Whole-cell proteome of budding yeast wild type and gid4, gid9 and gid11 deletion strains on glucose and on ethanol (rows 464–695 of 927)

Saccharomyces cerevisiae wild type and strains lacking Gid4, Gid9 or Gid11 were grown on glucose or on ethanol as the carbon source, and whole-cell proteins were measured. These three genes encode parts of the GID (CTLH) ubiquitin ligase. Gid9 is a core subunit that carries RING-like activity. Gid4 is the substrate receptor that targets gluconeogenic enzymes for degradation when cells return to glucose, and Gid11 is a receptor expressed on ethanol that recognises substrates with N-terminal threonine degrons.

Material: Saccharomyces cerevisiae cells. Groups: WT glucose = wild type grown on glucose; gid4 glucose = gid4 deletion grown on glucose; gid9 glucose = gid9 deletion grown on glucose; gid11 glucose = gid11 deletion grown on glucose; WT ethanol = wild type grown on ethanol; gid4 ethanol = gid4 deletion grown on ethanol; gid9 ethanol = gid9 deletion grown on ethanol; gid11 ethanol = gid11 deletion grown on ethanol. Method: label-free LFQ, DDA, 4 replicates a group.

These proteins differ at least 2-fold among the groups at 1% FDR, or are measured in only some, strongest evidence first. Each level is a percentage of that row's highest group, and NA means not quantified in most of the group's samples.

Symbol,Name,WT glucose,gid4 glucose,gid9 glucose,gid11 glucose,WT ethanol,gid4 ethanol,gid9 ethanol,gid11 ethanol
AFG2,ATPase family gene 2 protein,89,89,100,85,54,50,50,29
MHR1,Large ribosomal subunit protein mL67,34,30,39,48,95,100,85,84
RTC3,Restriction of telomere capping protein 3,46,30,30,37,74,76,89,100
KTI12,Protein KTI12,88,100,89,86,46,42,47,49
MRPS9,Small ribosomal subunit protein uS9m,37,40,44,46,100,98,84,81
SDH5,"Succinate dehydrogenase assembly factor 2, mitochondrial",37,35,29,27,100,95,86,95
SSZ1,Ribosome-associated complex subunit SSZ1,93,94,100,79,49,50,52,48
FRA1,Putative Xaa-Pro aminopeptidase FRA1,50,46,49,49,92,98,100,99
MTR4,ATP-dependent RNA helicase DOB1,100,98,100,96,51,53,53,48
MRPL23,Large ribosomal subunit protein uL13m,38,38,38,37,100,90,84,82
PAB1,"Polyadenylate-binding protein, cytoplasmic and nuclear",95,100,99,96,46,51,52,50
RPS2,Small ribosomal subunit protein uS5,100,99,99,95,53,54,52,47
RRP5,rRNA biogenesis protein RRP5,98,100,100,89,55,61,60,50
NOP2,25S rRNA (cytosine(2870)-C(5))-methyltransferase,100,98,93,92,50,54,48,44
HIS6,1-(5-phosphoribosyl)-5-[(5-phosphoribosylamino)methylideneamino] imidazole-4-carboxamide isomerase,100,93,91,66,34,39,39,42
MRPL40,Large ribosomal subunit protein uL24m,44,49,46,49,100,99,95,88
TMA46,Translation machinery-associated protein 46,96,96,100,81,31,26,31,35
NBR9,Endonuclease NBR9,95,87,100,100,37,40,36,37
OPI3,Phosphatidyl-N-methylethanolamine N-methyltransferase,38,38,41,42,100,84,100,77
TRM82,tRNA (guanine-N(7)-)-methyltransferase non-catalytic subunit TRM82,92,100,96,92,50,48,50,45
RPS8B/RPS8A,Small ribosomal subunit protein eS8B,97,96,100,89,48,47,50,42
DBP9,ATP-dependent RNA helicase DBP9,98,98,100,91,54,59,55,43
COQ6,"Ubiquinone biosynthesis monooxygenase COQ6, mitochondrial",NA,16,22,NA,68,94,73,100
MRPL35,Large ribosomal subunit protein mL38,45,44,44,48,99,100,93,95
GIP3,GLC7-interacting protein 3,97,92,100,99,28,38,34,24
YJR085C,TMEM14 protein homolog YJR085C,27,30,36,32,93,89,86,100
MET22,"3'(2'),5'-bisphosphate nucleotidase",100,93,89,75,49,47,43,43
CIC1,Proteasome-interacting protein CIC1,100,98,99,97,52,49,47,49
RPA190,DNA-directed RNA polymerase I subunit RPA190,96,86,100,95,43,42,48,47
HBN1,Putative nitroreductase HBN1,46,46,44,42,85,94,100,99
ECI1,"3,2-trans-enoyl-CoA isomerase",24,31,34,32,100,93,82,80
RPL14A,Large ribosomal subunit protein eL14A,100,88,92,89,47,45,38,39
KRI1,Protein KRI1,87,89,100,90,49,51,54,40
MSC6,"Meiotic sister-chromatid recombination protein 6, mitochondrial",45,42,42,47,98,100,95,98
YBR225W,Uncharacterized protein YBR225W,36,24,34,29,92,75,99,100
TEF4,Elongation factor 1-gamma 2,95,100,97,97,54,55,51,49
ADR1,Regulatory protein ADR1,40,35,35,34,95,100,93,82
INM1,Inositol monophosphatase 1,99,99,100,97,38,40,60,74
AIM46,"Altered inheritance of mitochondria protein 46, mitochondrial",39,34,36,41,81,86,94,100
YKR018C,IML2-like protein YKR018C,49,54,51,51,94,93,100,98
FMP25,"Protein FMP25, mitochondrial",32,30,39,28,87,100,93,91
IPI3,Pre-rRNA-processing protein IPI3,98,100,96,88,45,41,41,36
FMP10,Uncharacterized mitochondrial membrane protein FMP10,30,37,32,41,95,100,83,89
SPA2,Protein SPA2,93,94,96,100,55,52,58,35
OXA1,Mitochondrial inner membrane protein OXA1,43,41,39,46,100,92,88,96
KIN1,Serine/threonine protein kinase KIN1,32,32,35,29,97,61,79,100
RPS20,Small ribosomal subunit protein uS10,96,100,100,95,53,57,54,48
RPL4B,Large ribosomal subunit protein uL4B,70,98,100,82,37,43,39,34
NOB1,20S-pre-rRNA D-site endonuclease NOB1,100,94,95,96,30,38,33,30
MRPL15,Large ribosomal subunit protein mL57,53,52,48,49,100,98,90,90
RNA1,Ran GTPase-activating protein 1,100,96,91,86,55,56,49,52
RPL11B/RPL11A,Large ribosomal subunit protein uL5B,94,100,99,89,55,57,55,49
YOR283W,Broad-specificity phosphatase YOR283W,100,94,88,89,44,42,92,88
RAV1,Regulator of V-ATPase in vacuolar membrane protein 1,31,36,35,35,89,87,85,100
YNL134C,Uncharacterized protein YNL134C,100,94,83,80,57,54,44,58
GRE2,NADPH-dependent methylglyoxal reductase GRE2,100,77,74,67,52,45,41,59
YPD1,Phosphorelay intermediate protein YPD1,100,87,80,79,46,42,42,38
RSM7,Small ribosomal subunit protein uS7m,45,44,50,42,97,99,97,100
PLB1,Lysophospholipase 1,42,32,40,37,87,91,99,100
YMR262W,Uncharacterized deoxyribonuclease YMR262W,23,34,28,27,55,60,50,100
MSF1,"Phenylalanine--tRNA ligase, mitochondrial",37,NA,28,30,99,94,92,100
MDM38,Mitochondrial distribution and morphology protein 38,54,48,50,53,100,96,92,94
MSD1,"Aspartate--tRNA ligase, mitochondrial",32,29,43,36,93,100,83,99
RPS6B/RPS6A,Small ribosomal subunit protein eS6B,82,96,100,92,47,49,46,40
YCP4,Flavoprotein-like protein YCP4,50,56,51,55,100,97,90,86
RPL6B,Large ribosomal subunit protein eL6B,94,100,98,85,50,54,48,47
LAG2,Cullin-associated NEDD8-dissociated protein 1 homolog,39,36,37,42,92,88,100,93
LSB3,LAS seventeen-binding protein 3,46,54,59,59,89,100,96,97
RPS23B/RPS23A,Small ribosomal subunit protein uS12B,94,100,96,90,53,56,53,50
MCP2,ABC1 family protein MCP2,NA,38,34,33,86,91,88,100
NTF2,Nuclear transport factor 2,99,100,93,76,45,42,42,43
PHO90,Low-affinity phosphate transporter PHO90,90,91,100,93,27,22,36,45
RPL16A,Large ribosomal subunit protein uL13A,93,95,100,88,52,55,48,50
RRP3,ATP-dependent rRNA helicase RRP3,93,98,100,91,51,55,54,45
RCF1,"Respiratory supercomplex factor 1, mitochondrial",36,49,25,30,99,100,98,98
UTP20,U3 small nucleolar RNA-associated protein 20,92,89,100,75,49,48,44,37
TYW1,S-adenosyl-L-methionine-dependent tRNA 4-demethylwyosine synthase,91,96,100,99,45,52,38,42
SCO1,"Protein SCO1, mitochondrial",40,33,36,38,93,100,85,85
DLD2,D-2-hydroxyglutarate--pyruvate transhydrogenase DLD2,49,53,49,55,93,95,100,100
EMP46,Protein EMP46,51,12,NA,NA,90,75,82,100
SHB17,"Sedoheptulose 1,7-bisphosphatase",97,100,92,76,50,51,49,50
SOL1,6-phosphogluconolactonase-like protein 1,51,47,48,49,91,99,91,100
TIM9,Mitochondrial import inner membrane translocase subunit TIM9,24,27,42,42,80,70,89,100
MRP10,Small ribosomal subunit protein mS37,27,NA,NA,31,92,84,80,100
EFM5,Protein-lysine N-methyltransferase EFM5,100,99,94,77,52,54,49,51
SFM1,Protein arginine N-methyltransferase SFM1,100,98,83,66,51,52,49,46
EHD3,Small ribosomal subunit protein mS47,48,50,49,51,100,97,96,99
ADE17,Bifunctional purine biosynthesis protein ADE17,44,54,59,52,76,79,98,100
IMG2,Large ribosomal subunit protein mL49,46,34,41,40,100,88,85,86
ECM16,Probable ATP-dependent RNA helicase DHR1,100,95,98,91,48,51,52,42
RPL28,Large ribosomal subunit protein uL15,91,100,95,93,55,56,50,47
ELO3,Fatty acid elongase 3,98,99,97,100,53,52,50,45
IPI1,Pre-rRNA-processing protein IPI1,79,86,94,100,42,33,34,41
OAC1,Mitochondrial oxaloacetate transport protein,48,100,91,47,NA,30,NA,NA
RPS3,Small ribosomal subunit protein uS3,94,100,99,93,51,52,52,46
RMT2,Protein arginine N-methyltransferase 2,99,100,98,82,NA,NA,26,27
MRPL1,Large ribosomal subunit protein uL1m,48,49,49,43,100,87,86,93
NOP56,Nucleolar protein 56,94,96,100,92,49,54,49,48
ECM21,Protein ECM21,46,32,47,44,85,82,100,84
MIA40,Mitochondrial intermembrane space import and assembly protein 40,45,41,48,48,100,93,92,99
LDH1,Lipid droplet hydrolase 1,43,42,48,57,95,97,100,97
OSH7,Oxysterol-binding protein homolog 7,48,56,50,54,93,92,93,100
YSC84,Protein YSC84,NA,37,41,20,94,96,96,100
URB1,Nucleolar pre-ribosomal-associated protein 1,100,100,99,89,50,49,54,39
BFR2,Protein BFR2,100,99,100,97,52,53,48,39
RPS7A,Small ribosomal subunit protein eS7A,88,99,100,96,49,49,46,48
YHM2,Citrate/oxoglutarate carrier protein,49,60,63,54,89,95,94,100
RPS24B/RPS24A,Small ribosomal subunit protein eS24B,91,100,97,92,54,52,51,49
BNA5,Kynureninase,46,46,46,46,84,89,81,100
ERG29,Ergosterol biosynthesis protein 29,38,37,30,35,94,94,100,89
RPL2B/RPL2A,Large ribosomal subunit protein uL2B,96,100,95,90,53,54,53,47
RPL39,Large ribosomal subunit protein eL39,86,79,97,100,45,45,40,49
AST2,Protein AST2,37,28,NA,NA,92,100,87,79
RPL8B,Large ribosomal subunit protein eL8B,100,98,88,91,48,54,49,50
LYS20,"Homocitrate synthase, cytosolic isozyme",87,100,99,79,45,48,70,70
FMP46,"Putative redox protein FMP46, mitochondrial",25,28,45,46,80,70,82,100
ENP2,Ribosome biogenesis protein ENP2,83,84,100,97,31,41,32,31
LSB1,LAS seventeen-binding protein 1,85,89,92,100,37,46,59,48
UBX2,UBX domain-containing protein 2,51,47,55,48,87,92,91,100
IRC24,Benzil reductase ((S)-benzoin forming) IRC24,48,51,46,55,86,89,99,100
NHP2,H/ACA ribonucleoprotein complex subunit NHP2,85,79,91,100,43,46,47,37
RPF2,Ribosome biogenesis protein RPF2,100,96,99,78,52,55,45,46
MRPL32,Large ribosomal subunit protein bL32m,NA,31,25,34,82,86,83,100
SRM1,Guanine nucleotide exchange factor SRM1,100,100,96,75,34,33,47,50
YNL208W,Uncharacterized protein YNL208W,43,44,45,39,97,90,84,100
PUS7,Multisubstrate pseudouridine synthase 7,99,100,98,91,53,47,50,52
RLP7,Ribosome biogenesis protein RLP7,95,100,96,91,55,49,50,45
PAM17,"Presequence translocated-associated motor subunit PAM17, mitochondrial",41,43,46,53,96,90,92,100
RPL22A,Large ribosomal subunit protein eL22A,96,97,100,80,45,44,46,36
RPS17B/RPS17A,Small ribosomal subunit protein eS17B,82,97,100,93,46,49,44,45
ALD5,"Aldehyde dehydrogenase 5, mitochondrial",76,100,95,71,55,61,50,58
NAN1,NET1-associated nuclear protein 1,94,100,99,92,50,51,61,52
NIP7,60S ribosome subunit biogenesis protein NIP7,94,100,98,99,52,56,51,46
PDE1,"3',5'-cyclic-nucleotide phosphodiesterase 1",46,44,37,41,89,98,82,100
YBR053C,Uncharacterized protein YBR053C,69,63,54,47,94,97,100,99
SCP160,Protein SCP160,100,95,95,63,45,47,52,44
NOP6,Nucleolar protein 6,99,92,96,100,46,41,45,44
GPD1,Glycerol-3-phosphate dehydrogenase [NAD(+)] 1,58,51,48,54,92,89,86,100
RPL13B,Large ribosomal subunit protein eL13B,98,91,100,92,44,47,45,28
MRPL33,Large ribosomal subunit protein uL30m,46,49,48,52,100,99,99,92
SCW10,Probable family 17 glucosidase SCW10,100,79,80,70,34,29,26,NA
YTA12,Mitochondrial inner membrane m-AAA protease component YTA12,52,49,52,53,100,93,91,94
COQ4,"Ubiquinone biosynthesis protein COQ4, mitochondrial",41,NA,34,41,90,84,100,92
PET123,Small ribosomal subunit protein mS26,40,46,36,41,97,100,94,96
YGL242C,Ankyrin repeat-containing protein YGL242C,100,94,84,83,46,47,45,46
TIP41,Type 2A phosphatase activator TIP41,76,43,33,37,93,93,100,95
RPS11B/RPS11A,Small ribosomal subunit protein uS17B,97,100,91,93,55,56,56,48
SDO1,Ribosome maturation protein SDO1,94,100,95,96,45,46,46,46
MRP51,Small ribosomal subunit protein bS1m,46,44,53,53,90,100,90,92
COT1,Vacuolar zinc transporter COT1,41,39,40,38,100,89,95,76
RAD51,DNA repair protein RAD51,85,92,100,99,31,28,34,32
CIT3,"Citrate synthase 3, mitochondrial",32,30,NA,51,96,90,84,100
YOR111W,dTTP/UTP pyrophosphatase,52,49,48,46,92,85,81,100
RSM10,Small ribosomal subunit protein uS10m,41,37,43,48,87,100,97,81
RDH54,DNA repair and recombination protein RDH54,100,90,83,95,NA,20,24,NA
RPS19B/RPS19A,Small ribosomal subunit protein eS19B,100,92,98,97,55,55,51,48
TRM112,Multifunctional methyltransferase subunit TRM112,88,100,97,87,55,53,58,44
TPI1,Triosephosphate isomerase,95,100,88,78,54,52,48,57
YCR090C,UPF0587 protein YCR090C,100,93,80,64,45,47,45,45
RPL5,Large ribosomal subunit protein uL18,93,100,96,83,47,51,49,46
TRM11,tRNA (guanine(10)-N(2))-methyltransferase,100,94,98,84,45,52,46,50
UTR4,Enolase-phosphatase E1,100,94,83,72,46,49,47,47
SER3,D-3-phosphoglycerate dehydrogenase 1,32,53,49,31,78,90,84,100
YML6,Large ribosomal subunit protein uL4m,47,48,46,49,100,89,85,86
IFA38,Very-long-chain 3-oxoacyl-CoA reductase,43,35,40,44,92,85,92,100
PHO3,Constitutive acid phosphatase,97,77,82,100,45,38,37,29
RPS26B,Small ribosomal subunit protein eS26B,100,95,76,77,44,28,31,27
MHP1,MAP-homologous protein 1,50,50,50,57,100,96,95,94
RPL35B/RPL35A,Large ribosomal subunit protein uL29B,95,99,99,100,60,60,57,49
MRPL19,Large ribosomal subunit protein uL11m,56,50,40,52,92,100,90,91
RSR1,Ras-related protein RSR1,100,92,83,89,53,54,46,42
RPL25,Large ribosomal subunit protein uL23,89,99,100,89,52,51,47,50
RSM25,Small ribosomal subunit protein mS23,47,47,50,51,99,100,98,92
YLR126C,Putative glutamine amidotransferase YLR126C,100,87,81,66,40,47,76,73
NOP14,Nucleolar complex protein 14,100,99,95,87,44,43,42,34
RPL27A/RPL27B,Large ribosomal subunit protein eL27A,90,100,94,84,52,54,53,47
MDS3,Negative regulator of sporulation MDS3,38,49,47,45,97,95,98,100
ADH1,Alcohol dehydrogenase 1,90,100,100,88,56,54,50,50
DPP1,Diacylglycerol pyrophosphate phosphatase 1,46,44,43,48,79,77,67,100
YMR295C,Uncharacterized protein YMR295C,77,89,94,100,36,40,39,37
RPL20B/RPL20A,Large ribosomal subunit protein eL20B,95,100,95,99,57,57,52,49
GDH1,NADP-specific glutamate dehydrogenase 1,90,100,100,87,49,49,44,74
NOP10,H/ACA ribonucleoprotein complex subunit NOP10,90,80,100,100,38,50,47,39
RRP8,25S rRNA (adenine(645)-N(1))-methyltransferase,85,94,100,82,46,62,30,61
PTK2,Serine/threonine-protein kinase PTK2/STK2,49,49,50,50,82,86,94,100
MRPL24,Large ribosomal subunit protein bL28m,46,34,32,36,98,95,97,100
ATP11,"Protein ATP11, mitochondrial",56,53,49,49,100,100,91,89
ESF1,Pre-rRNA-processing protein ESF1,94,95,100,89,45,38,43,31
RPL34A/RPL34B,Large ribosomal subunit protein eL34A,100,89,88,89,47,50,48,45
UBC4,Ubiquitin-conjugating enzyme E2 4,100,79,87,84,46,46,48,44
CUE5,Ubiquitin-binding protein CUE5,46,42,53,53,89,100,99,96
GPM1,Phosphoglycerate mutase 1,94,100,98,97,54,52,50,66
NSP1,Nucleoporin NSP1,95,100,100,84,60,64,62,48
MGM101,Mitochondrial genome maintenance protein MGM101,55,48,58,49,92,96,100,96
ERG28,Ergosterol biosynthetic protein 28,37,28,36,36,69,69,88,100
UBX3,UBX domain-containing protein 3,35,39,42,51,69,87,100,88
YKL100C,Probable intramembrane protease YKL100C,51,57,55,50,81,90,100,99
DBP6,ATP-dependent RNA helicase DBP6,89,100,92,82,40,40,47,35
URM1,Ubiquitin-related modifier 1,96,84,57,100,26,30,NA,28
RPS27B/RPS27A,Small ribosomal subunit protein eS27B,88,93,100,93,51,55,45,46
RPS1A,Small ribosomal subunit protein eS1A,90,90,94,100,52,55,58,46
RPP2B,Large ribosomal subunit protein P2B,67,80,98,100,44,46,46,38
TIF4631,Eukaryotic initiation factor 4F subunit p150,97,96,100,90,45,53,50,49
MRPL3,Large ribosomal subunit protein mL44,47,53,27,33,100,97,96,86
IMG1,Large ribosomal subunit protein bL19m,43,42,43,45,99,92,95,100
MRPS28,Small ribosomal subunit protein uS15m,37,36,36,34,95,92,94,100
YPL247C,WD repeat-containing protein YPL247C,NA,NA,100,NA,31,33,37,34
MPD1,Protein disulfide-isomerase MPD1,47,45,47,49,82,81,100,82
TDH2,Glyceraldehyde-3-phosphate dehydrogenase 2,100,90,80,86,52,50,47,64
KEL3,Kelch repeat-containing protein 3,100,89,94,87,44,48,47,42
EBP2,rRNA-processing protein EBP2,98,91,100,99,56,54,57,50
ISW1,ISWI chromatin-remodeling complex ATPase ISW1,91,89,96,100,51,48,57,55
PIC2,Mitochondrial phosphate carrier protein 2,39,35,NA,49,85,74,84,100
MSY1,"Tyrosine--tRNA ligase, mitochondrial",54,24,37,45,98,100,76,94
DDR48,Stress protein DDR48,35,33,39,52,87,100,71,79
ATM1,"Iron-sulfur clusters transporter ATM1, mitochondrial",40,38,54,41,85,89,84,100
HPA3,D-amino-acid N-acetyltransferase HPA3,48,54,55,49,92,100,93,95
PGC1,Phosphatidylglycerol phospholipase C,48,44,49,57,88,84,95,100
CPR1,Peptidyl-prolyl cis-trans isomerase,100,93,85,81,51,51,49,51
ARL1,ADP-ribosylation factor-like protein 1,99,100,87,80,54,49,50,44
STM1,Suppressor protein STM1,92,92,100,97,48,58,54,50
KRE6,Beta-glucan synthesis-associated protein KRE6,88,94,100,99,57,49,52,46
HHO1,Histone H1,100,100,99,98,43,43,61,40
FUN30,ATP-dependent helicase FUN30,86,95,100,98,38,44,45,45
RMD9,"RNA-binding protein RMD9, mitochondrial",50,58,48,55,100,89,82,93
YDR222W,SVF1-like protein YDR222W,NA,42,100,NA,NA,NA,17,NA
ECM30,Protein ECM30,47,47,45,52,88,84,100,93
CBF5,H/ACA ribonucleoprotein complex subunit CBF5,94,90,100,95,47,52,51,43
RRF1,"Ribosome-recycling factor, mitochondrial",40,39,45,43,95,100,99,99
VMA10,V-type proton ATPase subunit G,87,67,82,100,43,49,50,44
ARF1,ADP-ribosylation factor 1,94,100,90,71,40,42,39,39
MRPL49,Large ribosomal subunit protein bL21m,43,44,NA,47,100,99,86,96